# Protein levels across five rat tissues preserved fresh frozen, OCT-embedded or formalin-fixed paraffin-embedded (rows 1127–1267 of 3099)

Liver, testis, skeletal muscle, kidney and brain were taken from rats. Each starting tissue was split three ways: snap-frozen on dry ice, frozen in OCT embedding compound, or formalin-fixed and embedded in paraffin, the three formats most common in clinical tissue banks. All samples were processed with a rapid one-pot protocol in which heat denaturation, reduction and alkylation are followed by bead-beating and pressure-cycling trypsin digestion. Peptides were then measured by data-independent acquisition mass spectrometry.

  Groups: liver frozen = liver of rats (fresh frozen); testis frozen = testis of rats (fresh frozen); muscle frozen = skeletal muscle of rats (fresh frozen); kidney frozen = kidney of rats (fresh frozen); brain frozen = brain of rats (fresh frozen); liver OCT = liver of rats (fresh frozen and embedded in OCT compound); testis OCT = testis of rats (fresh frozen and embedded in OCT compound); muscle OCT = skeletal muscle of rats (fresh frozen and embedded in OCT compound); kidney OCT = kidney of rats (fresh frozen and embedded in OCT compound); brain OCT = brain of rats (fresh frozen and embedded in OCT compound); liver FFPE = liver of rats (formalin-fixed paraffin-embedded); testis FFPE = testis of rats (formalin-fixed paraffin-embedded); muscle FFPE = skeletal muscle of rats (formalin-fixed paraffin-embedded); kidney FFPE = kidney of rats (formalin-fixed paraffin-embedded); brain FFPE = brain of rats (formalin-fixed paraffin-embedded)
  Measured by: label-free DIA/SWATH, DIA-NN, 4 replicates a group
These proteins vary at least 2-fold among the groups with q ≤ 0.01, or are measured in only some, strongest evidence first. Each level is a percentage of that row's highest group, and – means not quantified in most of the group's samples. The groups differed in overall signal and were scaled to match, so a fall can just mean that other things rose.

| Gene | Name | liver frozen | testis frozen | muscle frozen | kidney frozen | brain frozen | liver OCT | testis OCT | muscle OCT | kidney OCT | brain OCT | liver FFPE | testis FFPE | muscle FFPE | kidney FFPE | brain FFPE |
| --- | --- | --- | --- | --- | --- | --- | --- | --- | --- | --- | --- | --- | --- | --- | --- | --- |
| Camk2b | Calcium/calmodulin-dependent protein kinase type II subunit beta | – | – | 23 | – | 71 | – | – | 13 | – | 100 | – | – | 17 | – | 81 |
| Impa1 | Inositol monophosphatase 1 | 14 | 64 | 34 | 32 | 100 | 21 | 76 | 60 | 28 | 93 | 33 | 86 | 90 | 31 | 91 |
| Phyhd1 | Phytanoyl-CoA dioxygenase domain-containing protein 1 | 25 | – | – | 55 | 14 | 87 | – | – | 100 | – | 71 | – | – | 70 | – |
| Ykt6 | Synaptobrevin homolog YKT6 | 11 | 31 | – | 28 | 77 | 12 | 35 | – | 23 | 100 | 18 | 38 | – | 37 | 52 |
| Cyp2c7 | Cytochrome P450 2C7 | 100 | – | – | – | – | 81 | – | – | – | – | 45 | 5 | – | – | – |
| Ctsd | Cathepsin D | 83 | 43 | 55 | 97 | 100 | 43 | 48 | 42 | 71 | 93 | 23 | 35 | 31 | 50 | 43 |
| Tpp2 | Tripeptidyl-peptidase 2 | 16 | 87 | 30 | 18 | 27 | 27 | 96 | 25 | 18 | 31 | 30 | 100 | 26 | 19 | 28 |
| Prmt1 | Protein arginine N-methyltransferase 1 | 18 | 88 | 47 | 33 | 51 | 11 | 84 | – | 35 | 66 | 16 | 100 | – | 40 | 63 |
| Rpl31 | Large ribosomal subunit protein eL31 | 80 | 41 | 24 | 32 | 20 | 56 | 34 | 20 | 28 | 22 | 100 | 67 | 37 | 46 | 30 |
| Ift22 | Intraflagellar transport protein 22 homolog | – | 100 | – | – | 10 | – | 92 | – | – | 14 | – | 77 | – | – | – |
| Jpt1 | Jupiter microtubule associated homolog 1 | – | 96 | – | 7 | 15 | – | 100 | – | 10 | 23 | – | 55 | – | – | 21 |
| Rab5a | Ras-related protein Rab-5A | 27 | 28 | 18 | 46 | 93 | 28 | 29 | 18 | 49 | 100 | 28 | 26 | 23 | 40 | 64 |
| Lonp1 | Lon protease homolog, mitochondrial | 69 | 33 | 49 | 100 | 50 | 93 | 32 | 41 | 92 | 49 | 91 | 41 | 44 | 91 | 47 |
| Cdk5 | Cyclin-dependent kinase 5 | – | 12 | – | 12 | 89 | 21 | 17 | – | 8 | 100 | 9 | – | – | – | 37 |
| Hsdl2 | Hydroxysteroid dehydrogenase-like protein 2 | 33 | 36 | 100 | 77 | 33 | 30 | 30 | 47 | 83 | 21 | 30 | 22 | 41 | 55 | 28 |
| Adap2 | Arf-GAP with dual PH domain-containing protein 2 | 11 | – | – | 13 | 73 | 12 | – | – | 15 | 100 | 13 | – | – | 42 | 64 |
| Sult2a1 | Sulfotransferase 2A1 | 100 | – | – | – | – | 18 | – | – | – | – | 7 | – | – | – | – |
| Cap1 | Adenylyl cyclase-associated protein 1 | 45 | 100 | 14 | 42 | 66 | 34 | 79 | 24 | 47 | 86 | 28 | 70 | – | 40 | 67 |
| Ppid | Peptidyl-prolyl cis-trans isomerase D | 53 | 45 | 40 | 37 | 100 | 47 | 47 | 55 | 35 | 91 | 28 | 30 | 38 | 22 | 42 |
| F2 | Prothrombin | 100 | 43 | 43 | 25 | 24 | 54 | 46 | – | 30 | 14 | 35 | 28 | – | 31 | – |
| Acsl6 | Long-chain-fatty-acid--CoA ligase 6 | 61 | 9 | 35 | 26 | 46 | 58 | 8 | 37 | 18 | 32 | 100 | 12 | 43 | 26 | 38 |
| Slc12a5 | Solute carrier family 12 member 5 | – | – | – | 3 | 81 | – | – | – | 2 | 100 | – | 7 | – | 2 | 60 |
| Nap1l1 | Nucleosome assembly protein 1-like 1 | 11 | 100 | 14 | 22 | 39 | 11 | 97 | 17 | 23 | 62 | – | 43 | – | 13 | 25 |
| Edc4 | Enhancer of mRNA-decapping protein 4 | 15 | 63 | – | 19 | 16 | 10 | 61 | – | 15 | 18 | 23 | 100 | – | 30 | 27 |
| Ddx39b | Spliceosome RNA helicase Ddx39b | 41 | 100 | 39 | 39 | 40 | 37 | 91 | 12 | 41 | 46 | 59 | 98 | 40 | 53 | 60 |
| Gucy1b1 | Guanylate cyclase soluble subunit beta-1 | 20 | – | – | 33 | 90 | 11 | 9 | – | 29 | 100 | 21 | – | – | 27 | 79 |
| Tubb3 | Tubulin beta-3 chain | 5 | 22 | 8 | 4 | 100 | 4 | 20 | 3 | 3 | 92 | 3 | 17 | 2 | 5 | 47 |
| Ptgr1 | Prostaglandin reductase 1 | 96 | 51 | – | 29 | – | 100 | 58 | – | 27 | – | 88 | 47 | – | 22 | – |
| Vps29 | Vacuolar protein sorting-associated protein 29 | 53 | 41 | 20 | 85 | 90 | 56 | 52 | – | 78 | 100 | 39 | 41 | – | 45 | 49 |
| Psma1 | Proteasome subunit alpha type-1 | 62 | 70 | 30 | 34 | 37 | 47 | 64 | 35 | 32 | 34 | 79 | 100 | 67 | 45 | 54 |
| Fgg | Fibrinogen gamma chain | 100 | 44 | 27 | 35 | 20 | 69 | 50 | 25 | 57 | 14 | 41 | 24 | 16 | 71 | 22 |
| Tagln2 | Transgelin-2 | 22 | 17 | 39 | 98 | 10 | 20 | 20 | 32 | 100 | 9 | 17 | 11 | 24 | 46 | 11 |
| Gnas | Guanine nucleotide-binding protein G(s) subunit alpha isoforms short | 31 | 21 | 46 | 61 | 81 | 32 | 19 | 52 | 71 | 84 | 32 | 23 | 62 | 73 | 100 |
| Clip1 | CAP-Gly domain-containing linker protein 1 | 14 | 47 | 100 | 19 | 32 | 12 | 30 | 59 | 22 | 43 | 21 | 64 | – | – | 24 |
| Uqcrfs1 | Cytochrome b-c1 complex subunit Rieske, mitochondrial | 19 | 16 | 100 | 56 | 54 | 29 | 20 | 73 | 48 | 59 | 20 | 17 | 32 | 36 | 40 |
| Cask | Peripheral plasma membrane protein CASK | 18 | 7 | – | 46 | 76 | 29 | – | – | 41 | 100 | 23 | – | – | 56 | 79 |
| Samm50 | Sorting and assembly machinery component 50 homolog | 22 | 44 | 97 | 75 | 68 | 25 | 47 | 88 | 70 | 67 | 28 | 47 | 100 | 68 | 73 |
| Sycp2 | Synaptonemal complex protein 2 | 77 | 13 | 62 | 10 | 11 | 25 | 8 | 75 | 9 | 9 | 100 | 9 | 92 | – | 11 |
| Sacm1l | Phosphatidylinositol-3-phosphatase SAC1 | 42 | 17 | 13 | 44 | 49 | 58 | 20 | – | 48 | 38 | 81 | 39 | – | 100 | 71 |
| Cyp3a1/Cyp3a2 | Cytochrome P450 3A1 | 4 | – | – | – | – | 98 | – | – | – | – | 100 | – | – | – | – |
| Hras/Nras | GTPase HRas | 26 | 14 | 15 | 21 | 100 | 16 | 10 | – | 25 | 100 | 19 | – | – | – | 46 |
| Nae1 | NEDD8-activating enzyme E1 regulatory subunit | 16 | 100 | 37 | 22 | 49 | 22 | 87 | 50 | 21 | 49 | 27 | 59 | 26 | 17 | 35 |
| Nenf | Neudesin | 13 | 100 | 89 | 30 | 37 | – | 73 | – | 27 | 44 | 17 | 59 | – | – | 49 |
| Rbm3 | RNA-binding protein 3 | – | 76 | – | 9 | 11 | – | 60 | – | 15 | 16 | 9 | 100 | – | 21 | 31 |
| Camk2d | Calcium/calmodulin-dependent protein kinase type II subunit delta | – | 31 | 24 | 15 | 77 | – | 30 | 67 | 6 | 100 | – | 29 | 74 | 12 | 80 |
| Prkaa2 | 5'-AMP-activated protein kinase catalytic subunit alpha-2 | 31 | – | 65 | 17 | – | 50 | – | 100 | 19 | 16 | 35 | – | 100 | 18 | – |
| Nploc4 | Nuclear protein localization protein 4 homolog | 47 | 100 | 67 | 23 | 28 | 45 | 99 | 87 | 25 | 41 | 34 | 80 | 73 | 19 | 32 |
| Snx5 | Sorting nexin-5 | 69 | 35 | – | 100 | 42 | 55 | 32 | – | 87 | 42 | 29 | 21 | – | 47 | 33 |
| Fth1 | Ferritin heavy chain | 95 | 42 | 16 | 20 | 39 | 39 | 53 | 11 | 16 | 13 | 65 | 100 | 14 | 32 | 57 |
| Gphn | Gephyrin | 36 | 15 | 21 | 27 | 91 | 38 | 15 | – | 25 | 81 | 52 | 23 | – | 33 | 100 |
| Caskin1 | Caskin-1 | – | 6 | – | 70 | 82 | 38 | 16 | 100 | 71 | 77 | – | – | – | – | 61 |
| Hspa4 | Heat shock 70 kDa protein 4 | 49 | 94 | 59 | 56 | 100 | 37 | 78 | 38 | 54 | 88 | 44 | 84 | 48 | 54 | 96 |
| H2aj/H2ac18 | Histone H2A.J | 76 | 85 | 100 | 73 | 33 | 54 | 74 | 28 | 87 | 24 | 44 | 57 | 21 | 40 | 54 |
| Amph | Amphiphysin | – | 8 | – | 8 | 63 | – | 7 | – | – | 100 | – | 10 | – | – | 98 |
| Afm | Afamin | 51 | 73 | 36 | 27 | 14 | 45 | 100 | 53 | 47 | 19 | 29 | 36 | – | 25 | – |
| Osbpl1a | Oxysterol-binding protein-related protein 1 | 20 | 10 | – | 25 | 72 | 18 | 12 | – | 29 | 100 | 20 | 17 | – | 43 | 63 |
| Glyat | Glycine N-acyltransferase | 24 | – | – | 100 | – | 32 | – | – | 83 | – | 15 | – | – | 33 | – |
| Slc2a2 | Solute carrier family 2, facilitated glucose transporter member 2 | 59 | – | – | 24 | – | 100 | – | – | 16 | – | 84 | – | – | 13 | – |
| Prep | Prolyl endopeptidase | 26 | 25 | 42 | 20 | 40 | 29 | 27 | 70 | 20 | 45 | 45 | 39 | 100 | 39 | 53 |
| Adgrl3 | Adhesion G protein-coupled receptor L3 | – | 2 | 100 | – | 2 | <1 | 1 | – | <1 | 2 | – | <1 | – | – | 3 |
| Pacsin2 | Protein kinase C and casein kinase substrate in neurons 2 protein | 34 | 24 | 26 | 100 | 56 | 32 | 22 | – | 88 | 39 | 33 | 23 | – | 97 | 47 |
| Ppp4c | Serine/threonine-protein phosphatase 4 catalytic subunit | 16 | 52 | – | 16 | 30 | 15 | 52 | – | 17 | 16 | 21 | 100 | – | 24 | 29 |
| Icam1 | Intercellular adhesion molecule 1 | 30 | 7 | – | 47 | – | 48 | – | – | 45 | – | 100 | – | – | 84 | – |
| Parva | Alpha-parvin | 46 | 28 | 52 | 100 | 16 | 44 | 29 | – | 98 | 20 | 32 | 41 | – | 60 | – |
| Chordc1 | Cysteine and histidine-rich domain-containing protein 1 | 53 | 45 | 74 | 48 | 100 | 51 | 49 | 54 | 50 | 75 | 53 | – | 9 | – | 57 |
| Npm1 | Nucleophosmin | 33 | 87 | 17 | 31 | 23 | 31 | 100 | 13 | 30 | 20 | 29 | 69 | 6 | 25 | 24 |
| Acat2 | Acetyl-CoA acetyltransferase, cytosolic | 100 | 40 | 69 | 25 | 69 | 59 | 43 | – | 23 | 64 | 56 | 47 | – | 31 | 85 |
| Cfap36 | Cilia- and flagella-associated protein 36 | – | 100 | – | – | 5 | – | 84 | – | – | 5 | – | 34 | – | – | 13 |
| Rps15a | Small ribosomal subunit protein uS8 | 59 | 28 | 15 | 35 | 20 | 52 | 30 | 20 | 26 | 20 | 100 | 49 | 35 | 30 | 22 |
| Tubb2b | Tubulin beta-2B chain | 6 | 36 | 21 | 11 | 68 | – | 32 | – | 9 | 54 | 20 | 47 | – | 16 | 100 |
| Ufd1 | Ubiquitin recognition factor in ER-associated degradation protein 1 | 39 | 100 | 47 | 19 | 31 | 39 | 97 | 71 | 21 | 35 | 34 | 86 | 39 | 26 | 35 |
| Cyp2c12 | Cytochrome P450 2C12, female-specific | 100 | – | – | – | – | 8 | – | – | – | – | 9 | – | – | – | – |
| Hmgn5 | High mobility group nucleosome-binding domain-containing protein 5 | 54 | 100 | – | 40 | 12 | 49 | 84 | – | 33 | 14 | 44 | 60 | – | 23 | 22 |
| Lcmt1 | Leucine carboxyl methyltransferase 1 | 15 | 46 | – | 27 | 95 | 17 | 46 | 65 | 27 | 100 | 26 | 88 | – | 31 | 78 |
| Pds5b | Sister chromatid cohesion protein PDS5 homolog B | – | 21 | – | 12 | – | 16 | 26 | – | 23 | 100 | – | – | – | – | 38 |
| Ybx1 | Y-box-binding protein 1 | 100 | 78 | 52 | 42 | 8 | 40 | 49 | 18 | 40 | 4 | 62 | 88 | 26 | 39 | 7 |
| Cyp17a1 | Steroid 17-alpha-hydroxylase/17,20 lyase | – | 100 | – | – | – | 4 | 39 | – | – | – | 14 | 69 | – | – | – |
| Nme1 | Nucleoside diphosphate kinase A | 30 | 32 | – | 16 | 87 | 26 | 27 | – | 21 | 100 | 12 | 19 | – | 13 | 41 |
| Fbln5 | Fibulin-5 | 5 | 53 | 47 | 19 | – | 11 | 59 | – | 16 | – | 36 | 77 | 100 | 26 | – |
| Baiap2 | BAR/IMD domain-containing adapter protein 2 | 5 | 15 | – | 11 | 41 | 9 | 15 | – | 12 | 100 | – | 8 | – | 8 | 24 |
| Nqo1 | NAD(P)H dehydrogenase [quinone] 1 | 89 | 9 | – | 13 | 35 | 95 | 6 | – | 16 | 31 | 100 | – | – | – | 41 |
| Abcb7 | Iron-sulfur clusters transporter ABCB7, mitochondrial | 36 | – | 100 | 32 | 30 | 40 | 8 | – | 36 | 31 | 38 | 16 | – | 48 | 27 |
| Ilf3 | Interleukin enhancer-binding factor 3 | 13 | 93 | 24 | 20 | 27 | 15 | 98 | – | 22 | 30 | 17 | 100 | – | 23 | 37 |
| Acsl5 | Long-chain-fatty-acid--CoA ligase 5 | 100 | 2 | – | – | – | 52 | – | – | – | 3 | 57 | 5 | – | – | 9 |
| Rps2 | Small ribosomal subunit protein uS5 | 81 | 46 | 32 | 34 | 20 | 58 | 37 | 25 | 31 | 20 | 100 | 62 | 54 | 46 | 35 |
| Podxl | Podocalyxin | – | – | – | 48 | 5 | – | – | – | 33 | – | – | – | – | 100 | 15 |
| Cyp2a2 | Cytochrome P450 2A2 | – | 3 | – | – | – | 20 | – | 100 | – | – | 18 | – | – | 4 | – |
| Rps6 | Small ribosomal subunit protein eS6 | 100 | 48 | 32 | 33 | 19 | 65 | 38 | 22 | 30 | 19 | 98 | 57 | 40 | 38 | 30 |
| Pex5l | PEX5-related protein | – | – | – | – | 94 | – | 6 | – | – | 71 | – | 14 | – | – | 100 |
| Ptprf | Receptor-type tyrosine-protein phosphatase F | 34 | 12 | – | 44 | 74 | 29 | – | – | 33 | 77 | 76 | – | – | 68 | 100 |
| Fdxr | NADPH:adrenodoxin oxidoreductase, mitochondrial | 58 | 44 | 28 | 27 | 37 | 93 | 45 | – | 22 | 32 | 100 | 48 | – | 26 | 37 |
| Aprt | Adenine phosphoribosyltransferase | 50 | 28 | 41 | 100 | 35 | 76 | 34 | 60 | 92 | 40 | 97 | 29 | 62 | 82 | 45 |
| Lyar | Cell growth-regulating nucleolar protein | – | 100 | – | – | – | 15 | 82 | – | 8 | – | – | 44 | – | – | – |
| Entpd5 | Ectonucleoside triphosphate diphosphohydrolase 5 | 73 | 25 | – | 63 | – | 86 | 20 | – | 76 | – | 98 | 28 | – | 100 | – |
| Elob | Elongin-B | 49 | 97 | 66 | 42 | 65 | 43 | 96 | 100 | 41 | 79 | 39 | 96 | 88 | 35 | 75 |
| Mcrip1 | Mapk-regulated corepressor-interacting protein 1 | – | 85 | – | 11 | 49 | – | 90 | – | 19 | 53 | – | 100 | – | 24 | 56 |
| Cyp2c13 | Cytochrome P450 2C13, male-specific | 87 | – | – | – | – | 100 | – | – | 17 | – | 64 | – | – | – | – |
| Hnrnpu | Heterogeneous nuclear ribonucleoprotein U | 46 | 100 | 26 | 55 | 46 | 40 | 92 | 17 | 48 | 49 | 39 | 65 | 11 | 32 | 39 |
| Memo1 | Protein MEMO1 | 31 | 35 | 59 | 28 | 20 | 48 | 49 | 100 | 27 | 23 | 39 | 41 | – | 18 | 24 |
| Pdhb | Pyruvate dehydrogenase E1 component subunit beta, mitochondrial | 16 | 25 | 100 | 49 | 68 | 16 | 25 | 74 | 42 | 63 | 25 | 32 | 87 | 53 | 82 |
| Palld | Palladin | 9 | 13 | 41 | 18 | 16 | 8 | 10 | 47 | 15 | 15 | 11 | 11 | 100 | 19 | 14 |
| Hk2 | Hexokinase-2 | – | 51 | 100 | 8 | – | – | 50 | 60 | – | – | – | 69 | 84 | – | – |
| Cbr4 | 3-oxoacyl-[acyl-carrier-protein] reductase | 68 | 50 | 36 | 87 | 35 | 100 | 46 | – | 74 | 23 | 77 | 37 | – | 40 | – |
| Calm1/Calm2/Calm3 | Calmodulin-1 | 13 | 91 | 42 | 20 | 93 | 16 | 61 | 69 | 19 | 77 | 15 | 100 | 40 | 18 | 85 |
| Dstn | Destrin | 63 | 71 | 25 | 69 | 69 | 100 | 80 | 17 | 91 | 68 | 42 | 40 | – | 48 | 36 |
| Tbcel | Tubulin-specific chaperone cofactor E-like protein | 14 | 90 | – | 16 | 19 | 22 | 88 | – | 14 | 19 | 17 | 100 | – | – | 23 |
| Hprt1 | Hypoxanthine-guanine phosphoribosyltransferase | 70 | 97 | 28 | 41 | 76 | 73 | 100 | 36 | 36 | 82 | 45 | 51 | 21 | 24 | 47 |
| Abcb8 | Mitochondrial potassium channel ATP-binding subunit | – | – | 28 | 42 | 33 | – | 16 | 46 | 44 | 35 | 11 | 17 | 100 | 91 | 64 |
| Lrrfip1 | Leucine-rich repeat flightless-interacting protein 1 | 5 | – | – | 4 | 3 | 3 | – | – | 4 | 5 | – | – | 100 | – | – |
| Rpl6 | Large ribosomal subunit protein eL6 | 84 | 41 | 22 | 36 | 22 | 68 | 38 | 21 | 31 | 22 | 100 | 61 | 42 | 36 | 28 |
| Rplp1 | Large ribosomal subunit protein P1 | 100 | 54 | 58 | 34 | 22 | 97 | 58 | 52 | 39 | 23 | 36 | 28 | 21 | 15 | 15 |
| Recql | ATP-dependent DNA helicase Q1 | – | 100 | – | 8 | – | – | 73 | – | – | – | – | 58 | – | – | 40 |
| Dctn4 | Dynactin subunit 4 | 14 | 48 | – | 32 | 96 | 16 | 51 | – | 29 | 100 | – | 40 | – | – | 61 |
| Ncln | BOS complex subunit NCLN | 18 | 18 | – | 19 | 16 | 24 | 18 | 100 | 19 | 17 | 43 | 38 | 32 | 39 | 25 |
| Rab1A | Ras-related protein Rab-1A | 91 | 82 | 32 | 100 | 98 | 57 | 75 | 24 | 78 | 94 | 70 | 66 | 26 | 68 | 76 |
| Scly | Selenocysteine lyase | 51 | 24 | – | 64 | 24 | 70 | 14 | – | 61 | – | 100 | 11 | – | 63 | 11 |
| Dnm2 | Dynamin-2 | 40 | 77 | 20 | 60 | 58 | 39 | 75 | – | 49 | 42 | 40 | 100 | – | 70 | 68 |
| Rpl38 | Large ribosomal subunit protein eL38 | 85 | 38 | 21 | 44 | 26 | 71 | 40 | 31 | 29 | 31 | 100 | 95 | 76 | 55 | 37 |
| Mapk14 | Mitogen-activated protein kinase 14 | 16 | 16 | 42 | 20 | 7 | 20 | 19 | 100 | 24 | – | 17 | 26 | – | 17 | – |
| Tprg1l | Tumor protein p63-regulated gene 1-like protein | – | 14 | – | 8 | 86 | – | 16 | – | 13 | 100 | – | – | – | – | 56 |
| Glmp | Glycosylated lysosomal membrane protein | – | 6 | – | 74 | 53 | – | 18 | – | 67 | – | 100 | 30 | – | 96 | – |
| Glod4 | Glyoxalase domain-containing protein 4 | 26 | 100 | 30 | 82 | 62 | 64 | 90 | 52 | 77 | 98 | 62 | 57 | 54 | 50 | 70 |
| Aif1 | Allograft inflammatory factor 1 | 37 | 100 | – | 25 | 13 | 12 | 72 | – | 16 | 10 | 16 | 50 | – | – | – |
| App | Amyloid-beta precursor protein | – | 14 | – | 17 | 100 | – | 8 | – | 23 | 100 | – | – | – | 13 | 50 |
| Apoh | Beta-2-glycoprotein 1 | 100 | 75 | 39 | 83 | 21 | 56 | 54 | 59 | 52 | 20 | 18 | 35 | – | 48 | – |
| Impact | Protein IMPACT | – | 8 | – | 9 | 100 | – | 7 | – | 8 | 88 | – | 8 | – | 7 | 77 |
| Napa | Alpha-soluble NSF attachment protein | 44 | 28 | 20 | 27 | 96 | 30 | 24 | 29 | 26 | 100 | 29 | 25 | 40 | 30 | 68 |
| Gars1 | Glycine--tRNA ligase | 37 | 34 | 59 | 34 | 63 | 55 | 37 | 57 | 34 | 53 | 77 | 50 | 100 | 43 | 94 |
| Rpl3 | Large ribosomal subunit protein uL3 | 82 | 42 | 28 | 31 | 22 | 63 | 39 | 11 | 31 | 21 | 100 | 55 | 37 | 37 | 26 |
| Steap4 | Metalloreductase STEAP4 | 100 | 11 | 42 | 22 | – | 80 | 7 | – | 28 | – | 88 | – | – | 28 | – |
| Cops8 | COP9 signalosome complex subunit 8 | 27 | 72 | 43 | 31 | 50 | 30 | 79 | 73 | 32 | 46 | 31 | 100 | 39 | 42 | 63 |
| Xdh | Xanthine dehydrogenase/oxidase | 69 | 15 | 18 | 47 | 5 | 98 | 17 | 29 | 41 | 23 | 100 | 15 | 22 | 33 | 14 |
| Cacna2d1 | Voltage-dependent calcium channel subunit alpha-2/delta-1 | – | – | 95 | – | 32 | – | – | 100 | – | 47 | 4 | – | 78 | 8 | 27 |
| Vat1 | Synaptic vesicle membrane protein VAT-1 homolog | 79 | 57 | 22 | 83 | 69 | 69 | 55 | 24 | 71 | 38 | 100 | 63 | 21 | 62 | 96 |
| Nmes1 | Normal mucosa of esophagus-specific gene 1 protein | – | 100 | – | – | – | – | 100 | – | – | – | – | 13 | – | – | – |
| Bles03 | UPF0696 protein C11orf68 homolog | – | 35 | 10 | 22 | 50 | 13 | 44 | – | 25 | 53 | 35 | 75 | – | 46 | 100 |
| Zng1 | Zinc-regulated GTPase metalloprotein activator 1 | – | 100 | – | – | 9 | – | 95 | – | – | – | – | 60 | – | – | – |
| Acsbg1 | Long-chain-fatty-acid--CoA ligase ACSBG1 | – | 100 | – | – | 31 | – | 90 | – | 6 | 22 | – | 49 | – | – | 23 |
| Mt-nd4 | NADH-ubiquinone oxidoreductase chain 4 | – | 9 | 55 | 36 | 36 | – | – | 95 | 28 | 24 | 31 | 23 | 100 | 64 | 75 |
| Dpp7 | Dipeptidyl peptidase 2 | 9 | 23 | 11 | 100 | 25 | 9 | 29 | 26 | 79 | 20 | 13 | 32 | 27 | 45 | 27 |
| Itgb1 | Integrin beta-1 | 35 | 24 | 54 | 99 | 23 | 36 | 24 | 57 | 96 | 19 | 46 | 23 | 69 | 100 | 21 |